**Proteome of naive, M1- and M2a-polarized peritoneal macrophages from adult and old mice (1 to 150 of 1500)**

Peritoneal macrophages were collected by lavage from adult (4–6 months) and old (about 24 months) male C57BL/6JRj mice and enriched by brief adherence to plastic. Some were left untreated and others were polarized for 48 h, either toward a pro-inflammatory M1 state with bacterial lipopolysaccharide plus interferon-gamma or toward an alternatively activated M2a state with interleukin-4. Comparing the six groups shows how polarization reshapes the macrophage proteome and whether aging alters that response.

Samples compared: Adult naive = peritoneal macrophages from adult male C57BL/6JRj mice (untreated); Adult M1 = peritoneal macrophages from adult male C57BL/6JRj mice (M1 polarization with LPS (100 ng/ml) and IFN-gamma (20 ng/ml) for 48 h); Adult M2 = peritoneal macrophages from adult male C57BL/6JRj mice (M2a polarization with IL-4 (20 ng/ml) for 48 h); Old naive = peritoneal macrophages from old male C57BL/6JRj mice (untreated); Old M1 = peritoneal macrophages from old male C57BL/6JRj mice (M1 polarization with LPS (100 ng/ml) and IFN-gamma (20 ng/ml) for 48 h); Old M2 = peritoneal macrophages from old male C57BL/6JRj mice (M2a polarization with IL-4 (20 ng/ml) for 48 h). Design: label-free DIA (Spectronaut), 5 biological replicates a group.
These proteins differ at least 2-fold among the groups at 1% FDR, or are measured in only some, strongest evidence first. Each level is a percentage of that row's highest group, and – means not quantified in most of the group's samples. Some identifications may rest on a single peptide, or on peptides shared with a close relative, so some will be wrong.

Tfrc (Transferrin receptor protein 1) [Q62351]: Adult naive = 6, Adult M1 = 11, Adult M2 = 100, Old naive = 4, Old M1 = 10, Old M2 = 98; Aarsd1 (Alanyl-tRNA editing protein Aarsd1) [Q3THG9]: Adult naive = 2, Adult M1 = 100, Adult M2 = <1, Old naive = 3, Old M1 = 58, Old M2 = 1; Cd274 (Programmed cell death 1 ligand 1) [Q9EP73]: Adult naive = 6, Adult M1 = 99, Adult M2 = 27, Old naive = 4, Old M1 = 100, Old M2 = 20; Ndufa7 (NADH dehydrogenase [ubiquinone] 1 alpha subcomplex subunit 7) [Q9Z1P6]: Adult naive = 79, Adult M1 = 4, Adult M2 = 45, Old naive = 100, Old M1 = 9, Old M2 = 60; Retnla (Resistin-like alpha) [Q9EP95]: Adult naive = 1, Adult M1 = –, Adult M2 = 100, Old naive = 3, Old M1 = <1, Old M2 = 90; Fpr1 (fMet-Leu-Phe receptor) [P33766]: Adult naive = 31, Adult M1 = 80, Adult M2 = 6, Old naive = 16, Old M1 = 100, Old M2 = 6; Ndufs7 (NADH dehydrogenase [ubiquinone] iron-sulfur protein 7, mitochondrial) [Q9DC70]: Adult naive = 71, Adult M1 = 7, Adult M2 = 61, Old naive = 100, Old M1 = 19, Old M2 = 66; Fpr2 (Formyl peptide receptor 2) [O88536]: Adult naive = 22, Adult M1 = 100, Adult M2 = 10, Old naive = 14, Old M1 = 93, Old M2 = 8; Alkbh3 (Alpha-ketoglutarate-dependent dioxygenase alkB homolog 3) [Q8K1E6]: Adult naive = 2, Adult M1 = 100, Adult M2 = 1, Old naive = 2, Old M1 = 6, Old M2 = 2; Iigp1 (Interferon-inducible GTPase 1) [Q9QZ85]: Adult naive = 6, Adult M1 = 100, Adult M2 = 7, Old naive = 8, Old M1 = 94, Old M2 = 7; Nos2 (Nitric oxide synthase, inducible) [P29477]: Adult naive = 11, Adult M1 = 100, Adult M2 = 14, Old naive = 7, Old M1 = 100, Old M2 = 17; Thbs1 (Thrombospondin-1) [P35441]: Adult naive = 100, Adult M1 = 37, Adult M2 = 13, Old naive = 66, Old M1 = 38, Old M2 = 14; Slc7a2 (Cationic amino acid transporter 2) [P18581]: Adult naive = 5, Adult M1 = 17, Adult M2 = 100, Old naive = 3, Old M1 = 11, Old M2 = 79; Rab5if (GEL complex subunit OPTI) [Q9CQT9]: Adult naive = 11, Adult M1 = 100, Adult M2 = 75, Old naive = 33, Old M1 = 93, Old M2 = 48; Nmes1 (Normal mucosa of esophagus-specific gene 1 protein) [Q810Q5]: Adult naive = –, Adult M1 = 35, Adult M2 = 100, Old naive = 7, Old M1 = 66, Old M2 = 82; Ifi205a (Interferon-activable protein 205-A) [Q8CGE8]: Adult naive = 17, Adult M1 = 100, Adult M2 = –, Old naive = 11, Old M1 = 89, Old M2 = –; Arg1 (Arginase-1) [Q61176]: Adult naive = 8, Adult M1 = 39, Adult M2 = 100, Old naive = 12, Old M1 = 45, Old M2 = 76; Slc1a5 (Neutral amino acid transporter B(0)) [P51912]: Adult naive = 5, Adult M1 = –, Adult M2 = 100, Old naive = 25, Old M1 = –, Old M2 = 63; Ifit1 (Antiviral innate immune response effector IFIT1) [Q64282]: Adult naive = 7, Adult M1 = 98, Adult M2 = 6, Old naive = 3, Old M1 = 100, Old M2 = 9; Upp1 (Uridine phosphorylase 1) [P52624]: Adult naive = –, Adult M1 = 100, Adult M2 = 9, Old naive = 7, Old M1 = 93, Old M2 = 12; Cox7a2 (Cytochrome c oxidase subunit 7A2, mitochondrial) [P48771]: Adult naive = 85, Adult M1 = 16, Adult M2 = 61, Old naive = 100, Old M1 = 17, Old M2 = 63.
Ly6a (Lymphocyte antigen 6A-2/6E-1) [P05533]: Adult naive = 15, Adult M1 = 100, Adult M2 = 9, Old naive = 26, Old M1 = 100, Old M2 = 10; Basp1 (Brain acid soluble protein 1) [Q91XV3]: Adult naive = 22, Adult M1 = 90, Adult M2 = 17, Old naive = 16, Old M1 = 100, Old M2 = 19; Sms (Spermine synthase) [P97355]: Adult naive = 2, Adult M1 = 100, Adult M2 = 4, Old naive = 3, Old M1 = 4, Old M2 = 3; Itga6 (Integrin alpha-6) [Q61739]: Adult naive = 100, Adult M1 = 19, Adult M2 = 29, Old naive = 85, Old M1 = 17, Old M2 = 28; Clic5 (Chloride intracellular channel protein 5) [Q8BXK9]: Adult naive = 100, Adult M1 = 18, Adult M2 = 69, Old naive = 75, Old M1 = 5, Old M2 = 75; Ero1a (ERO1-like protein alpha) [Q8R180]: Adult naive = 20, Adult M1 = 100, Adult M2 = 22, Old naive = 20, Old M1 = 100, Old M2 = 26; Xaf1 (XIAP-associated factor 1) [Q5NBU8]: Adult naive = 13, Adult M1 = 78, Adult M2 = –, Old naive = –, Old M1 = 100, Old M2 = 11; Kansl3 (KAT8 regulatory NSL complex subunit 3) [A2RSY1]: Adult naive = 4, Adult M1 = 100, Adult M2 = 11, Old naive = 7, Old M1 = 26, Old M2 = 13; Gimap4 (GTPase IMAP family member 4) [Q99JY3]: Adult naive = 63, Adult M1 = 10, Adult M2 = 23, Old naive = 100, Old M1 = 16, Old M2 = 13; Cd14 (Monocyte differentiation antigen CD14) [P10810]: Adult naive = 100, Adult M1 = 53, Adult M2 = 16, Old naive = 49, Old M1 = 42, Old M2 = 11; Fbxo11 (F-box only protein 11) [Q7TPD1]: Adult naive = 15, Adult M1 = 23, Adult M2 = 13, Old naive = 74, Old M1 = 100, Old M2 = 53; Mbd3 (Methyl-CpG-binding domain protein 3) [Q9Z2D8]: Adult naive = 37, Adult M1 = 41, Adult M2 = 5, Old naive = 3, Old M1 = 100, Old M2 = 3; Acsl1 (Long-chain-fatty-acid--CoA ligase 1) [P41216]: Adult naive = 23, Adult M1 = 79, Adult M2 = 24, Old naive = 18, Old M1 = 100, Old M2 = 24; Bsg (Basigin) [P18572]: Adult naive = 21, Adult M1 = 100, Adult M2 = 36, Old naive = 20, Old M1 = 96, Old M2 = 29; Cd40 (Tumor necrosis factor receptor superfamily member 5) [P27512]: Adult naive = 20, Adult M1 = 85, Adult M2 = 29, Old naive = 21, Old M1 = 100, Old M2 = 23; Coro1a (Coronin-1A) [O89053]: Adult naive = 29, Adult M1 = 14, Adult M2 = 18, Old naive = 100, Old M1 = 19, Old M2 = 16; Acod1 (Cis-aconitate decarboxylase) [P54987]: Adult naive = 18, Adult M1 = 100, Adult M2 = 18, Old naive = 6, Old M1 = 86, Old M2 = 10; Lyz2 (Lysozyme C-2) [P08905]: Adult naive = 100, Adult M1 = 8, Adult M2 = 14, Old naive = 41, Old M1 = 8, Old M2 = 24; Bst2 (Bone marrow stromal antigen 2) [Q8R2Q8]: Adult naive = 22, Adult M1 = 82, Adult M2 = 29, Old naive = 7, Old M1 = 100, Old M2 = 25; Ndufs6 (NADH dehydrogenase [ubiquinone] iron-sulfur protein 6, mitochondrial) [P52503]: Adult naive = 67, Adult M1 = 29, Adult M2 = 100, Old naive = 68, Old M1 = 14, Old M2 = 87; Aldoc (Fructose-bisphosphate aldolase C) [P05063]: Adult naive = 2, Adult M1 = 100, Adult M2 = 7, Old naive = 3, Old M1 = 5, Old M2 = 5.
Kdm3b (Lysine-specific demethylase 3B) [Q6ZPY7]: Adult naive = 5, Adult M1 = 60, Adult M2 = 100, Old naive = 14, Old M1 = 61, Old M2 = 37; B2m (Beta-2-microglobulin) [P01887]: Adult naive = 13, Adult M1 = 100, Adult M2 = 32, Old naive = 11, Old M1 = 80, Old M2 = 17; Larp7 (La-related protein 7) [Q05CL8]: Adult naive = 97, Adult M1 = –, Adult M2 = 40, Old naive = 100, Old M1 = 13, Old M2 = 56; Ifit3 (Interferon-induced protein with tetratricopeptide repeats 3) [Q64345]: Adult naive = 8, Adult M1 = 90, Adult M2 = 6, Old naive = 10, Old M1 = 100, Old M2 = 10; Trerf1 (Transcriptional-regulating factor 1) [Q8BXJ2]: Adult naive = 12, Adult M1 = –, Adult M2 = 71, Old naive = 7, Old M1 = 9, Old M2 = 100; Ifitm2 (Interferon-induced transmembrane protein 2) [Q99J93]: Adult naive = 100, Adult M1 = 13, Adult M2 = 37, Old naive = 55, Old M1 = 20, Old M2 = 44; Prdx6 (Peroxiredoxin-6) [O08709]: Adult naive = 42, Adult M1 = 100, Adult M2 = 20, Old naive = 23, Old M1 = 70, Old M2 = 21; Camsap3 (Calmodulin-regulated spectrin-associated protein 3) [Q80VC9]: Adult naive = –, Adult M1 = 45, Adult M2 = 18, Old naive = 8, Old M1 = 100, Old M2 = 7; Fn1 (Fibronectin) [P11276]: Adult naive = 100, Adult M1 = 29, Adult M2 = 26, Old naive = 66, Old M1 = 19, Old M2 = 25; Nosip (Nitric oxide synthase-interacting protein) [Q9D6T0]: Adult naive = 94, Adult M1 = 18, Adult M2 = 82, Old naive = 90, Old M1 = 100, Old M2 = 78; Ndufb1 (NADH dehydrogenase [ubiquinone] 1 beta subcomplex subunit 1) [P0DN34]: Adult naive = 36, Adult M1 = 25, Adult M2 = 76, Old naive = 100, Old M1 = 30, Old M2 = 85; Phf11 (PHD finger protein 11) [A6H5X4]: Adult naive = 48, Adult M1 = 100, Adult M2 = 6, Old naive = 46, Old M1 = 93, Old M2 = 14; Ndufa4 (Cytochrome c oxidase subunit NDUFA4) [Q62425]: Adult naive = 85, Adult M1 = 21, Adult M2 = 79, Old naive = 100, Old M1 = 20, Old M2 = 62; Hmgn5 (High mobility group nucleosome-binding domain-containing protein 5) [Q9JL35]: Adult naive = 100, Adult M1 = 37, Adult M2 = 23, Old naive = 58, Old M1 = 15, Old M2 = 22; Ndufv1 (NADH dehydrogenase [ubiquinone] flavoprotein 1, mitochondrial) [Q91YT0]: Adult naive = 77, Adult M1 = 22, Adult M2 = 75, Old naive = 100, Old M1 = 18, Old M2 = 70; Apoe (Apolipoprotein E) [P08226]: Adult naive = 86, Adult M1 = 28, Adult M2 = 20, Old naive = 100, Old M1 = 28, Old M2 = 26; Ndufv2 (NADH dehydrogenase [ubiquinone] flavoprotein 2, mitochondrial) [Q9D6J6]: Adult naive = 85, Adult M1 = 19, Adult M2 = 50, Old naive = 100, Old M1 = 31, Old M2 = 68; Gbp2 (Guanylate-binding protein 2) [Q9Z0E6]: Adult naive = 19, Adult M1 = 100, Adult M2 = 30, Old naive = 20, Old M1 = 75, Old M2 = 21; Ndufs8 (NADH dehydrogenase [ubiquinone] iron-sulfur protein 8, mitochondrial) [Q8K3J1]: Adult naive = 93, Adult M1 = 26, Adult M2 = 78, Old naive = 100, Old M1 = 19, Old M2 = 78; Acp3 (Prostatic acid phosphatase) [Q8CE08]: Adult naive = 35, Adult M1 = 93, Adult M2 = 17, Old naive = –, Old M1 = 100, Old M2 = 13; Emb (Embigin) [P21995]: Adult naive = 25, Adult M1 = 64, Adult M2 = 23, Old naive = 17, Old M1 = 100, Old M2 = 15.
Slc16a3 (Monocarboxylate transporter 4) [P57787]: Adult naive = 32, Adult M1 = 100, Adult M2 = 20, Old naive = 15, Old M1 = 93, Old M2 = 19; Ndufs5 (NADH dehydrogenase [ubiquinone] iron-sulfur protein 5) [Q99LY9]: Adult naive = 90, Adult M1 = 31, Adult M2 = 100, Old naive = 96, Old M1 = 23, Old M2 = 87; Aco2 (Aconitate hydratase, mitochondrial) [Q99KI0]: Adult naive = 79, Adult M1 = 28, Adult M2 = 100, Old naive = 81, Old M1 = 30, Old M2 = 95; Ttc39b (Tetratricopeptide repeat protein 39B) [Q8BYY4]: Adult naive = 22, Adult M1 = 100, Adult M2 = 49, Old naive = 12, Old M1 = 60, Old M2 = 21; Isg15 (Ubiquitin-like protein ISG15) [Q64339]: Adult naive = 72, Adult M1 = 100, Adult M2 = 17, Old naive = 17, Old M1 = 80, Old M2 = 11; Trp53i11 (Tumor protein p53-inducible protein 11) [Q4QQM4]: Adult naive = 30, Adult M1 = 31, Adult M2 = 7, Old naive = 100, Old M1 = 14, Old M2 = 10; Ndufa2 (NADH dehydrogenase [ubiquinone] 1 alpha subcomplex subunit 2) [Q9CQ75]: Adult naive = 100, Adult M1 = 3, Adult M2 = 89, Old naive = 91, Old M1 = 18, Old M2 = 85; Cd209d (CD209 antigen-like protein D) [Q91ZW8]: Adult naive = 11, Adult M1 = –, Adult M2 = 100, Old naive = –, Old M1 = 9, Old M2 = 82; Il1rn (Interleukin-1 receptor antagonist protein) [P25085]: Adult naive = 23, Adult M1 = 70, Adult M2 = 18, Old naive = 10, Old M1 = 100, Old M2 = 23; Dnajc9 (DnaJ homolog subfamily C member 9) [Q91WN1]: Adult naive = 50, Adult M1 = 20, Adult M2 = 25, Old naive = 100, Old M1 = 17, Old M2 = 24; Sod2 (Superoxide dismutase [Mn], mitochondrial) [P09671]: Adult naive = 43, Adult M1 = 84, Adult M2 = 22, Old naive = 22, Old M1 = 100, Old M2 = 24; Chil3 (Chitinase-like protein 3) [O35744]: Adult naive = 14, Adult M1 = 29, Adult M2 = 100, Old naive = 7, Old M1 = 28, Old M2 = 85; Cox6c (Cytochrome c oxidase subunit 6C) [Q9CPQ1]: Adult naive = 96, Adult M1 = 22, Adult M2 = 69, Old naive = 100, Old M1 = 24, Old M2 = 87; Rabl6 (Rab-like protein 6) [Q5U3K5]: Adult naive = 29, Adult M1 = 100, Adult M2 = 20, Old naive = 14, Old M1 = 22, Old M2 = 28; Ndufa10 (NADH dehydrogenase [ubiquinone] 1 alpha subcomplex subunit 10, mitochondrial) [Q99LC3]: Adult naive = 100, Adult M1 = 24, Adult M2 = 74, Old naive = 74, Old M1 = 19, Old M2 = 64; Slc15a3 (Solute carrier family 15 member 3) [Q8BPX9]: Adult naive = 13, Adult M1 = 93, Adult M2 = 42, Old naive = 34, Old M1 = 100, Old M2 = 40; Cmpk2 (UMP-CMP kinase 2, mitochondrial) [Q3U5Q7]: Adult naive = 19, Adult M1 = 100, Adult M2 = 23, Old naive = 23, Old M1 = 78, Old M2 = 19; Txnip (Thioredoxin-interacting protein) [Q8BG60]: Adult naive = 100, Adult M1 = 18, Adult M2 = 11, Old naive = 37, Old M1 = 91, Old M2 = 44; Pgam2 (Phosphoglycerate mutase 2) [O70250]: Adult naive = 13, Adult M1 = 37, Adult M2 = 79, Old naive = 48, Old M1 = 100, Old M2 = 69; Ndufs1 (NADH-ubiquinone oxidoreductase 75 kDa subunit, mitochondrial) [Q91VD9]: Adult naive = 70, Adult M1 = 30, Adult M2 = 85, Old naive = 100, Old M1 = 24, Old M2 = 87; C1qa (Complement C1q subcomponent subunit A) [P98086]: Adult naive = 100, Adult M1 = 23, Adult M2 = 92, Old naive = 88, Old M1 = 31, Old M2 = 95.
Ehd3 (EH domain-containing protein 3) [Q9QXY6]: Adult naive = 5, Adult M1 = 100, Adult M2 = 95, Old naive = 51, Old M1 = 95, Old M2 = 73; Nelfcd (Negative elongation factor D) [Q922L6]: Adult naive = 5, Adult M1 = 100, Adult M2 = 5, Old naive = 6, Old M1 = 5, Old M2 = 4; Topaz1 (Protein TOPAZ1) [E5FYH1]: Adult naive = 10, Adult M1 = 100, Adult M2 = 21, Old naive = 12, Old M1 = 22, Old M2 = 15; Bckdha (2-oxoisovalerate dehydrogenase subunit alpha, mitochondrial) [P50136]: Adult naive = 10, Adult M1 = 100, Adult M2 = 17, Old naive = 8, Old M1 = –, Old M2 = 12; Slc43a2 (Large neutral amino acids transporter small subunit 4) [Q8CGA3]: Adult naive = 100, Adult M1 = 14, Adult M2 = 16, Old naive = 38, Old M1 = 24, Old M2 = 29; Mrps17 (Small ribosomal subunit protein uS17m) [Q9CQE3]: Adult naive = 62, Adult M1 = 20, Adult M2 = 84, Old naive = 68, Old M1 = 36, Old M2 = 100; Mlkl (Mixed lineage kinase domain-like protein) [Q9D2Y4]: Adult naive = 24, Adult M1 = 92, Adult M2 = 39, Old naive = 34, Old M1 = 100, Old M2 = 36; Tmsb4x (Thymosin beta-4) [P20065]: Adult naive = 8, Adult M1 = 100, Adult M2 = 34, Old naive = 6, Old M1 = 36, Old M2 = 5; Hmox1 (Heme oxygenase 1) [P14901]: Adult naive = 38, Adult M1 = 70, Adult M2 = 22, Old naive = 19, Old M1 = 100, Old M2 = 25; Cox7c (Cytochrome c oxidase subunit 7C, mitochondrial) [P17665]: Adult naive = 100, Adult M1 = 26, Adult M2 = 45, Old naive = 48, Old M1 = 19, Old M2 = 54; Filip1l (Filamin A-interacting protein 1-like) [Q6P6L0]: Adult naive = 48, Adult M1 = 85, Adult M2 = 14, Old naive = 51, Old M1 = 100, Old M2 = –; Hmga1 (High mobility group protein HMG-I/HMG-Y) [P17095]: Adult naive = 100, Adult M1 = 16, Adult M2 = 4, Old naive = 17, Old M1 = 12, Old M2 = 12; Dck (Deoxycytidine kinase) [P43346]: Adult naive = 17, Adult M1 = 49, Adult M2 = 100, Old naive = 31, Old M1 = 44, Old M2 = 62; Stat1 (Signal transducer and activator of transcription 1) [P42225]: Adult naive = 33, Adult M1 = 70, Adult M2 = 28, Old naive = 35, Old M1 = 100, Old M2 = 23; Gys1 (Glycogen [starch] synthase, muscle) [Q9Z1E4]: Adult naive = 20, Adult M1 = 91, Adult M2 = 36, Old naive = 24, Old M1 = 100, Old M2 = 23; Mrps7 (Small ribosomal subunit protein uS7m) [Q80X85]: Adult naive = 45, Adult M1 = 100, Adult M2 = 8, Old naive = 9, Old M1 = 4, Old M2 = 8; Mtnd4 (NADH-ubiquinone oxidoreductase chain 4) [P03911]: Adult naive = 100, Adult M1 = –, Adult M2 = 36, Old naive = 86, Old M1 = 8, Old M2 = 72; Atg12 (Ubiquitin-like protein ATG12) [Q9CQY1]: Adult naive = 100, Adult M1 = 16, Adult M2 = 24, Old naive = 20, Old M1 = 22, Old M2 = 28; Lrrc8c (Volume-regulated anion channel subunit LRRC8C) [Q8R502]: Adult naive = 33, Adult M1 = 100, Adult M2 = 38, Old naive = 30, Old M1 = 98, Old M2 = 34; Cycs (Cytochrome c, somatic) [P62897]: Adult naive = 100, Adult M1 = 20, Adult M2 = 16, Old naive = 40, Old M1 = 20, Old M2 = 23; Fcgr3 (Low affinity immunoglobulin gamma Fc region receptor III) [P08508]: Adult naive = 100, Adult M1 = 9, Adult M2 = 39, Old naive = 33, Old M1 = 12, Old M2 = 71.
Fcgr1 (High affinity immunoglobulin gamma Fc receptor I) [P26151]: Adult naive = 22, Adult M1 = 58, Adult M2 = 35, Old naive = 18, Old M1 = 100, Old M2 = 19; Sppl2a (Signal peptide peptidase-like 2A) [Q9JJF9]: Adult naive = 24, Adult M1 = 100, Adult M2 = 65, Old naive = 42, Old M1 = 94, Old M2 = 53; Akr1a1 (Aldo-keto reductase family 1 member A1) [Q9JII6]: Adult naive = 23, Adult M1 = 85, Adult M2 = 41, Old naive = 32, Old M1 = 100, Old M2 = 42; Nampt (Nicotinamide phosphoribosyltransferase) [Q99KQ4]: Adult naive = 39, Adult M1 = 100, Adult M2 = 29, Old naive = 37, Old M1 = 95, Old M2 = 30; Ly6d (Lymphocyte antigen 6D) [P35459]: Adult naive = 29, Adult M1 = 29, Adult M2 = 8, Old naive = 100, Old M1 = 16, Old M2 = 13; Sdhb (Succinate dehydrogenase [ubiquinone] iron-sulfur subunit, mitochondrial) [Q9CQA3]: Adult naive = 78, Adult M1 = 31, Adult M2 = 62, Old naive = 100, Old M1 = 28, Old M2 = 77; Yipf4 (Protein YIPF4) [Q8C407]: Adult naive = 33, Adult M1 = 100, Adult M2 = 91, Old naive = 27, Old M1 = 91, Old M2 = 70; Sh3pxd2b (SH3 and PX domain-containing protein 2B) [A2AAY5]: Adult naive = 47, Adult M1 = 74, Adult M2 = 90, Old naive = 26, Old M1 = 87, Old M2 = 100; Igfbp2 (Insulin-like growth factor-binding protein 2) [P47877]: Adult naive = 17, Adult M1 = 23, Adult M2 = 11, Old naive = 100, Old M1 = 36, Old M2 = 15; Slc12a7 (Solute carrier family 12 member 7) [Q9WVL3]: Adult naive = 13, Adult M1 = 47, Adult M2 = 100, Old naive = 42, Old M1 = 43, Old M2 = 82; Il4i1 (L-amino-acid oxidase) [O09046]: Adult naive = 10, Adult M1 = –, Adult M2 = 100, Old naive = 16, Old M1 = 20, Old M2 = 89; Nedd9 (Enhancer of filamentation 1) [O35177]: Adult naive = 4, Adult M1 = 100, Adult M2 = 22, Old naive = 8, Old M1 = –, Old M2 = –; Cbx3 (Chromobox protein homolog 3) [P23198]: Adult naive = 74, Adult M1 = 30, Adult M2 = 31, Old naive = 100, Old M1 = 27, Old M2 = 29; Cnot8 (CCR4-NOT transcription complex subunit 8) [Q9D8X5]: Adult naive = 9, Adult M1 = –, Adult M2 = –, Old naive = 13, Old M1 = 100, Old M2 = –; Comtd1 (Catechol O-methyltransferase domain-containing protein 1) [Q8BIG7]: Adult naive = 64, Adult M1 = 17, Adult M2 = 82, Old naive = 65, Old M1 = 57, Old M2 = 100; Gclm (Glutamate--cysteine ligase regulatory subunit) [O09172]: Adult naive = 54, Adult M1 = 91, Adult M2 = 48, Old naive = 16, Old M1 = 100, Old M2 = 43; Gbp5 (Guanylate-binding protein 5) [Q8CFB4]: Adult naive = 23, Adult M1 = 90, Adult M2 = 22, Old naive = 26, Old M1 = 100, Old M2 = 26; Sod3 (Extracellular superoxide dismutase [Cu-Zn]) [O09164]: Adult naive = 20, Adult M1 = 100, Adult M2 = 35, Old naive = 19, Old M1 = 40, Old M2 = 29; Dcaf8 (DDB1- and CUL4-associated factor 8) [Q8N7N5]: Adult naive = 82, Adult M1 = 20, Adult M2 = 99, Old naive = 100, Old M1 = 36, Old M2 = 64; Cd79b (B-cell antigen receptor complex-associated protein beta chain) [P15530]: Adult naive = 35, Adult M1 = –, Adult M2 = 29, Old naive = 100, Old M1 = 11, Old M2 = 20; Fcgr2 (Low affinity immunoglobulin gamma Fc region receptor II) [P08101]: Adult naive = 94, Adult M1 = 23, Adult M2 = 96, Old naive = 18, Old M1 = 35, Old M2 = 100.
Exosc6 (Exosome complex component MTR3) [Q8BTW3]: Adult naive = 50, Adult M1 = 16, Adult M2 = 21, Old naive = 100, Old M1 = 24, Old M2 = 22; Ndufa5 (NADH dehydrogenase [ubiquinone] 1 alpha subcomplex subunit 5) [Q9CPP6]: Adult naive = 76, Adult M1 = 28, Adult M2 = 92, Old naive = 100, Old M1 = 33, Old M2 = 85; Ndufs3 (NADH dehydrogenase [ubiquinone] iron-sulfur protein 3, mitochondrial) [Q9DCT2]: Adult naive = 100, Adult M1 = 29, Adult M2 = 90, Old naive = 95, Old M1 = 29, Old M2 = 92; Mmgt1 (ER membrane protein complex subunit 5) [Q8K273]: Adult naive = 19, Adult M1 = 25, Adult M2 = 36, Old naive = 18, Old M1 = 26, Old M2 = 100; Smpdl3b (Acid sphingomyelinase-like phosphodiesterase 3b) [P58242]: Adult naive = 30, Adult M1 = 100, Adult M2 = 37, Old naive = 25, Old M1 = 64, Old M2 = 23; Slc7a11 (Cystine/glutamate transporter) [Q9WTR6]: Adult naive = –, Adult M1 = 100, Adult M2 = –, Old naive = –, Old M1 = 86, Old M2 = 8; Urm1 (Ubiquitin-related modifier 1) [Q9D2P4]: Adult naive = 100, Adult M1 = –, Adult M2 = 20, Old naive = 75, Old M1 = –, Old M2 = 51; P01881 (Ig delta chain C region secreted form): Adult naive = 16, Adult M1 = –, Adult M2 = 15, Old naive = 100, Old M1 = –, Old M2 = 12; Creld2 (Protein disulfide isomerase Creld2) [Q9CYA0]: Adult naive = 32, Adult M1 = 45, Adult M2 = 100, Old naive = 27, Old M1 = 55, Old M2 = 92; Cox6b1 (Cytochrome c oxidase subunit 6B1) [P56391]: Adult naive = 99, Adult M1 = 22, Adult M2 = 72, Old naive = 100, Old M1 = 24, Old M2 = 88; C1qc (Complement C1q subcomponent subunit C) [Q02105]: Adult naive = 46, Adult M1 = 19, Adult M2 = 100, Old naive = 33, Old M1 = 16, Old M2 = 74; Nrp2 (Neuropilin-2) [O35375]: Adult naive = 14, Adult M1 = 15, Adult M2 = 100, Old naive = 32, Old M1 = 31, Old M2 = 61; Gem (GTP-binding protein GEM) [P55041]: Adult naive = 78, Adult M1 = 16, Adult M2 = 28, Old naive = 100, Old M1 = 24, Old M2 = 51; Tap1 (Antigen peptide transporter 1) [P21958]: Adult naive = 31, Adult M1 = 100, Adult M2 = 33, Old naive = 59, Old M1 = 92, Old M2 = 40; Mrpl49 (Large ribosomal subunit protein mL49) [Q9CQ40]: Adult naive = 60, Adult M1 = 22, Adult M2 = 100, Old naive = 83, Old M1 = 32, Old M2 = 84; Ndufb9 (NADH dehydrogenase [ubiquinone] 1 beta subcomplex subunit 9) [Q9CQJ8]: Adult naive = 80, Adult M1 = 18, Adult M2 = 79, Old naive = 100, Old M1 = 40, Old M2 = 63; Scrn2 (Secernin-2) [Q8VCA8]: Adult naive = 49, Adult M1 = –, Adult M2 = 24, Old naive = 100, Old M1 = 15, Old M2 = 30; Fyb1 (FYN-binding protein 1) [O35601]: Adult naive = 61, Adult M1 = 99, Adult M2 = 43, Old naive = 33, Old M1 = 100, Old M2 = 37; Ifih1 (Interferon-induced helicase C domain-containing protein 1) [Q8R5F7]: Adult naive = 42, Adult M1 = 79, Adult M2 = 27, Old naive = 37, Old M1 = 100, Old M2 = 27; Sp110 (Sp110 nuclear body protein) [Q8BVK9]: Adult naive = 100, Adult M1 = –, Adult M2 = –, Old naive = 9, Old M1 = –, Old M2 = –; Sp100 (Nuclear autoantigen Sp-100) [O35892]: Adult naive = 78, Adult M1 = 43, Adult M2 = 23, Old naive = 100, Old M1 = 78, Old M2 = 34.
Por (NADPH--cytochrome P450 reductase) [P37040]: Adult naive = 34, Adult M1 = 100, Adult M2 = 61, Old naive = 33, Old M1 = 97, Old M2 = 53; Ndufs2 (NADH dehydrogenase [ubiquinone] iron-sulfur protein 2, mitochondrial) [Q91WD5]: Adult naive = 89, Adult M1 = 38, Adult M2 = 76, Old naive = 100, Old M1 = 32, Old M2 = 80; Zbp1 (Z-DNA-binding protein 1) [Q9QY24]: Adult naive = 24, Adult M1 = 78, Adult M2 = 44, Old naive = 38, Old M1 = 100, Old M2 = 29.

Classical M1 proteins such as inducible nitric oxide synthase (Nos2), Iigp1, Ifit1 and PD-L1 (Cd274) peak in the M1 groups of both ages, while IL-4 targets such as Retnla, arginase-1, Slc7a2 and the transferrin receptor are highest in the M2a groups. Respiratory chain subunits (Ndufa7, Ndufs7, Cox7a2) fall sharply in M1 cells, which fits the known switch of LPS-activated macrophages away from oxidative phosphorylation. Adherent lavage cells are not a pure macrophage population, and all cultures contained fetal calf serum.